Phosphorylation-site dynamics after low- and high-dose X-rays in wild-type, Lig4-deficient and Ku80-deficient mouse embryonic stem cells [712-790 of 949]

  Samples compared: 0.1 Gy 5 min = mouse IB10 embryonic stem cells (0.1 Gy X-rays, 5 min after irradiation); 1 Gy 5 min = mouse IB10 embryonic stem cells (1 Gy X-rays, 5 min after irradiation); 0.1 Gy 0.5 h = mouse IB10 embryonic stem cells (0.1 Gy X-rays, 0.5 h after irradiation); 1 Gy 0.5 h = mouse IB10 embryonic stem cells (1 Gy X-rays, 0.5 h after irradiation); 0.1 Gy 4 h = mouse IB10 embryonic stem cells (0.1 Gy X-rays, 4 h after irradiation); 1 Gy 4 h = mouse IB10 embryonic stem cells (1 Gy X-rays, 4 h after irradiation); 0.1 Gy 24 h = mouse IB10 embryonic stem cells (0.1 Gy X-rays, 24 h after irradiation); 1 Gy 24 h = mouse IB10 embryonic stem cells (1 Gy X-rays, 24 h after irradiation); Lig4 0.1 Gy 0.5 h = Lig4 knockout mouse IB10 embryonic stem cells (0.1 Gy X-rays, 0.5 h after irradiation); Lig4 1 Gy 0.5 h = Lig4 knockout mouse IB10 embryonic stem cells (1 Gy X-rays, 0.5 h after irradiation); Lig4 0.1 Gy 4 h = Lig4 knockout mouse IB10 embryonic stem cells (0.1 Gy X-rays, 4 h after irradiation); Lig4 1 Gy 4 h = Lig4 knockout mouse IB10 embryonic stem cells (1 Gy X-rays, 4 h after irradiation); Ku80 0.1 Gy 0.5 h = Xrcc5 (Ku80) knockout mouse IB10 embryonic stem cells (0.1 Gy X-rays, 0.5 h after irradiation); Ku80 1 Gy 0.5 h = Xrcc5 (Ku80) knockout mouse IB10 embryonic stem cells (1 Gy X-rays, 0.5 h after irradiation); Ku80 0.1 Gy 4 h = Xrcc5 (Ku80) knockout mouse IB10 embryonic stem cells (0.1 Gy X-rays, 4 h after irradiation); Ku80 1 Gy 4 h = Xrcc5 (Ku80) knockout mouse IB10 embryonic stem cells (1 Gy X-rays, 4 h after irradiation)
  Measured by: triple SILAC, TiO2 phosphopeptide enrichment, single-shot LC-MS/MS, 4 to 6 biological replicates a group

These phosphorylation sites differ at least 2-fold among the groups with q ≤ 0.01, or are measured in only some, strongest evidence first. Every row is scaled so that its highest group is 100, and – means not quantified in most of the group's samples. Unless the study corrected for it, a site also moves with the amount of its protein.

Gene	Site	Accession	Name	0.1 Gy 5 min	1 Gy 5 min	0.1 Gy 0.5 h	1 Gy 0.5 h	0.1 Gy 4 h	1 Gy 4 h	0.1 Gy 24 h	1 Gy 24 h	Lig4 0.1 Gy 0.5 h	Lig4 1 Gy 0.5 h	Lig4 0.1 Gy 4 h	Lig4 1 Gy 4 h	Ku80 0.1 Gy 0.5 h	Ku80 1 Gy 0.5 h	Ku80 0.1 Gy 4 h	Ku80 1 Gy 4 h
Atxn3	S321	UID12766	Ataxin-3	–	–	100	90	–	–	72	74	93	82	71	40	84	93	71	45
Rtn4	S857	UID54754	Reticulon-4	89	100	84	80	–	–	56	52	62	74	47	47	51	54	57	61
Gtf2f1	T389	UID135048	General transcription factor IIF subunit 1	60	61	85	77	74	71	48	64	100	83	79	81	87	91	75	78
Bptf	S1197	UID5576		50	52	61	70	69	85	54	63	37	60	55	70	–	–	76	100
Arhgef2	S902	UID11693	Rho guanine nucleotide exchange factor 2	93	100	43	47	44	42	85	65	79	65	58	62	66	62	67	52
Hist1h3a	S29	UID34107	Histone H3.1	100	82	83	54	75	47	86	77	–	–	–	–	–	–	–	–
Akap17b	S671	UID76032	A-kinase anchor protein 17B	53	48	62	76	82	69	56	61	84	89	–	–	100	84	–	–
Dock7	S898	UID76671	Dedicator of cytokinesis protein 7	56	100	58	57	56	67	29	38	49	47	–	–	70	56	59	50
Amer1	S246	UID81144	APC membrane recruitment protein 1	81	100	90	63	–	–	–	–	43	42	–	–	–	–	–	–
Pola2	S152	UID113209	DNA polymerase alpha subunit B	46	41	68	57	80	100	66	84	60	68	75	78	63	62	62	73
Zak	S634	UID55950	Mitogen-activated protein kinase kinase kinase MLT	62	72	41	35	67	86	–	–	80	79	79	77	97	80	100	79
Mtcl1	S768	UID33490	Microtubule cross-linking factor 1	47	56	46	46	43	49	75	100	49	49	51	52	48	48	44	46
Mki67	S1152	UID23517		–	–	41	40	51	54	47	49	–	–	68	100	–	–	–	–
Baz1b	S325	UID85612	Tyrosine-protein kinase BAZ1B	73	61	71	53	91	52	72	73	100	91	89	39	86	71	85	63
Mybbp1a	S1255	UID109769	Myb-binding protein 1A	48	44	53	49	100	86	–	–	–	–	–	–	–	–	–	–
Tra2b	S95	UID114026	Transformer-2 protein homolog beta	–	–	–	–	–	–	40	48	63	61	62	100	61	60	67	83
Aspscr1	S230	UID12107	Tether containing UBX domain for GLUT4	–	–	–	–	–	–	84	93	84	86	92	40	85	100	66	55
Klf2	S247	UID106908	Krueppel-like factor 2	52	47	–	–	100	39	44	54	67	64	64	59	61	51	78	80
Tagln2	S163	UID56396	Transgelin-2	100	54	43	49	45	33	46	57	–	–	–	–	–	–	–	–
Zic5	S537	UID73657	Zinc finger protein ZIC 5	–	–	64	100	–	–	44	62	60	58	52	42	64	55	48	41
Pola1	S192	UID113200	DNA polymerase alpha catalytic subunit	–	–	–	–	–	–	–	–	100	97	94	40	77	70	83	66
Sall4	S347	UID122855	Sal-like protein 4	55	63	67	44	85	100	68	66	76	55	64	34	55	53	54	36
Elmsan1	S653	UID95319		50	42	55	61	74	74	100	89	65	66	68	95	58	47	70	73
Zdhhc5	S684	UID124553	Palmitoyltransferase ZDHHC5	86	94	82	83	83	100	88	81	60	66	70	68	56	66	69	48
UID110265	S407	UID110265	Uncharacterized protein C17orf85 homolog	63	65	59	63	73	75	–	–	74	68	81	85	48	64	71	100
Skt	S1713	UID7211	Sickle tail protein	76	79	92	90	96	52	–	–	100	84	86	40	89	82	82	49
Cic	T2283	UID131700	Protein capicua homolog	64	55	35	42	64	60	–	–	100	88	68	65	79	68	76	87
Ncam1	S774	UID1656	Neural cell adhesion molecule 1	–	–	–	–	44	32	74	92	87	83	89	100	87	93	–	–
Clasp2	S1004	UID18672	CLIP-associating protein 2	–	–	–	–	–	–	45	71	63	66	74	92	69	64	89	100
Skt	S359	UID77967	Sickle tail protein	68	75	–	–	–	–	100	67	41	49	52	38	62	47	61	49
Fam208a	S628	UID100535	Protein FAM208A	83	83	90	100	87	92	–	–	–	–	–	–	–	–	46	51
Zfp292	S2467	UID56605	Zinc finger protein 292	94	67	53	43	33	100	60	44	–	–	–	–	–	–	–	–
Pcyt1a	S343	UID113505	Choline-phosphate cytidylyltransferase A	55	59	49	64	70	60	54	65	–	–	–	–	67	70	80	100
Cspp1	S861	UID14174	Centrosome and spindle pole associated protein 1	92	100	52	52	48	57	62	63	–	–	–	–	–	–	–	–
Osbpl11	S185	UID102396	Oxysterol-binding protein	58	43	44	49	61	40	36	40	64	52	–	–	80	76	70	100
Akap12	T20	UID129822	A-kinase anchor protein 12	–	–	–	–	–	–	41	41	55	61	70	100	–	–	55	52
Cmtr1	S27	UID89672	Cap-specific mRNA (nucleoside-2'-O-)-methyltransferase 1	62	55	45	60	68	71	100	82	69	88	57	94	61	65	69	78
Tjp2	S147	UID127194	Tight junction protein ZO-2	–	–	100	86	72	62	–	–	50	62	59	51	63	54	61	51
Plekhm1	S433	UID116232	Pleckstrin homology domain-containing family M member 1	60	64	67	65	73	74	100	82	55	74	64	49	75	65	65	65
Wiz	S449	UID99368	Protein Wiz	69	69	89	78	100	84	66	80	69	65	67	53	72	67	65	45
Kpna2	S54	UID5565	Importin subunit alpha-1	56	58	52	55	55	41	91	100	–	–	83	53	91	95	86	59
Gtf2f1	S385	UID103862	General transcription factor IIF subunit 1	61	63	85	76	72	71	48	64	100	86	83	85	89	93	79	80
Ndc1	T421	UID136605	Nucleoporin NDC1	–	–	–	–	–	–	–	–	–	–	78	31	100	91	77	45
Kmt2a	S2194	UID106971	Histone-lysine N-methyltransferase 2A	51	42	–	–	–	–	100	81	55	47	52	56	46	38	44	57
Nsmce4a	S375	UID31618		–	–	–	–	–	–	50	65	34	71	43	100	39	66	49	82
Ahctf1	S1930	UID80494	Protein ELYS	81	100	48	49	–	–	–	–	53	53	45	35	49	50	48	38
Epb41l3	T495	UID133847	Band 4.1-like protein 3	67	75	71	71	69	64	90	90	69	83	100	37	81	83	66	35
Mdm4	S179	UID38142	Protein Mdm4	–	–	–	–	–	–	–	–	52	99	48	75	51	100	50	73
Skt	S361	UID77968	Sickle tail protein	55	52	49	43	61	51	100	58	44	51	51	37	61	46	59	48
Nup35	S100	UID103286	Nucleoporin NUP53	76	80	78	75	84	49	70	75	100	94	85	36	84	74	70	56
Dppa4	S24	UID22511	Developmental pluripotency-associated protein 4	–	–	–	–	–	–	–	–	36	68	49	82	39	100	43	73
Kif1a	S946	UID801	Kinesin-like protein	–	–	47	53	76	68	100	81	–	–	–	–	–	–	–	–
Lig1	S81	UID107333	DNA ligase	73	93	71	74	69	92	100	83	61	65	–	–	65	58	45	47
Tmpo	T207	UID67876	Lamina-associated polypeptide 2, isoforms beta/delta/epsilon/gamma	–	–	–	–	–	–	100	86	65	62	61	46	63	63	65	56
Atad5	S969	UID12230	ATPase family AAA domain-containing protein 5	50	54	51	53	46	46	55	57	–	–	–	–	60	59	100	81
Hmga1	T53	UID135269	High mobility group protein HMG-I/HMG-Y	–	–	72	65	99	42	59	76	100	91	84	44	89	82	75	52
Npm1	S139	UID40771	Nucleophosmin	–	–	50	47	93	82	53	77	100	88	78	54	70	74	69	49
Gga3	S567	UID103003	ADP-ribosylation factor-binding protein GGA3	61	47	66	58	93	73	64	79	79	78	80	70	81	73	90	100
Hars2	S66	UID33640	Probable histidine--tRNA ligase, mitochondrial	63	48	88	77	100	94	77	70	83	78	–	–	86	93	96	91
Cdca3	S197	UID88170	Cell division cycle-associated protein 3	–	–	73	79	83	68	–	–	100	82	78	40	67	56	–	–
Mtor	S2478	UID109704	Serine/threonine-protein kinase mTOR	–	–	–	–	–	–	47	47	56	55	53	72	63	60	84	100
Lrba	S1244	UID95590	Lipopolysaccharide-responsive and beige-like anchor protein	–	–	54	64	–	–	100	69	43	42	33	55	–	–	–	–
Set	S160	UID55714	Protein SET	38	100	53	34	–	–	34	34	42	44	40	43	37	38	35	42
Clk1	S139	UID18815	Dual specificity protein kinase CLK1	39	45	–	–	–	–	96	90	88	82	90	67	96	100	93	95
Dph2	S188	UID22496	Diphthamide biosynthesis protein 2	55	44	100	78	70	56	–	–	69	65	71	67	65	66	65	61
Fip1l1	S280	UID30388	Pre-mRNA 3'-end-processing factor FIP1	90	96	39	44	88	92	100	99	91	93	95	99	92	83	90	88
Eif4ebp1	S111	UID27195	Eukaryotic translation initiation factor 4E-binding protein 1	–	–	–	–	–	–	65	64	56	91	–	–	43	100	43	56
Eif3a	S584	UID27081	Eukaryotic translation initiation factor 3 subunit A	–	–	100	93	72	46	–	–	75	81	65	39	95	81	87	54
Trim24	S809	UID119741	Transcription intermediary factor 1-alpha	–	–	–	–	–	–	–	–	37	100	–	–	51	86	47	68
Luc7l3	S425	UID37080	Luc7-like protein 3	47	51	44	49	46	51	46	47	100	63	–	–	–	–	–	–
Dab2ip	S702	UID21065	Disabled homolog 2-interacting protein	84	74	81	74	69	78	41	44	100	77	–	–	–	–	–	–
Znf131	S231	UID53385	Zinc finger protein 131	63	80	68	60	53	66	100	49	51	41	–	–	57	63	44	49
Ncoa3	S849	UID76074	Nuclear receptor coactivator 3	59	35	50	62	100	38	53	72	–	–	–	–	–	–	–	–
Dmtn	S372	UID22085	Dematin	–	–	55	62	–	–	46	45	–	–	100	97	69	85	–	–
Rai14	S293	UID126285	Ankycorbin	70	45	44	58	100	57	85	99	–	–	–	–	–	–	–	–
Sall4	T339	UID139376	Sal-like protein 4	55	63	67	44	85	100	68	66	76	57	65	43	55	53	60	37
UID112839	S29	UID112839	LINE-1 retrotransposable element ORF1 protein	48	43	62	67	69	68	76	82	86	90	82	74	86	100	90	86
Ppp1r35	S46	UID116571	Protein phosphatase 1 regulatory subunit 35	–	–	56	61	–	–	54	72	49	54	58	69	58	58	75	100
Tanc1	S64	UID96659	Protein TANC1	65	83	77	85	77	83	38	48	100	95	89	89	80	93	95	89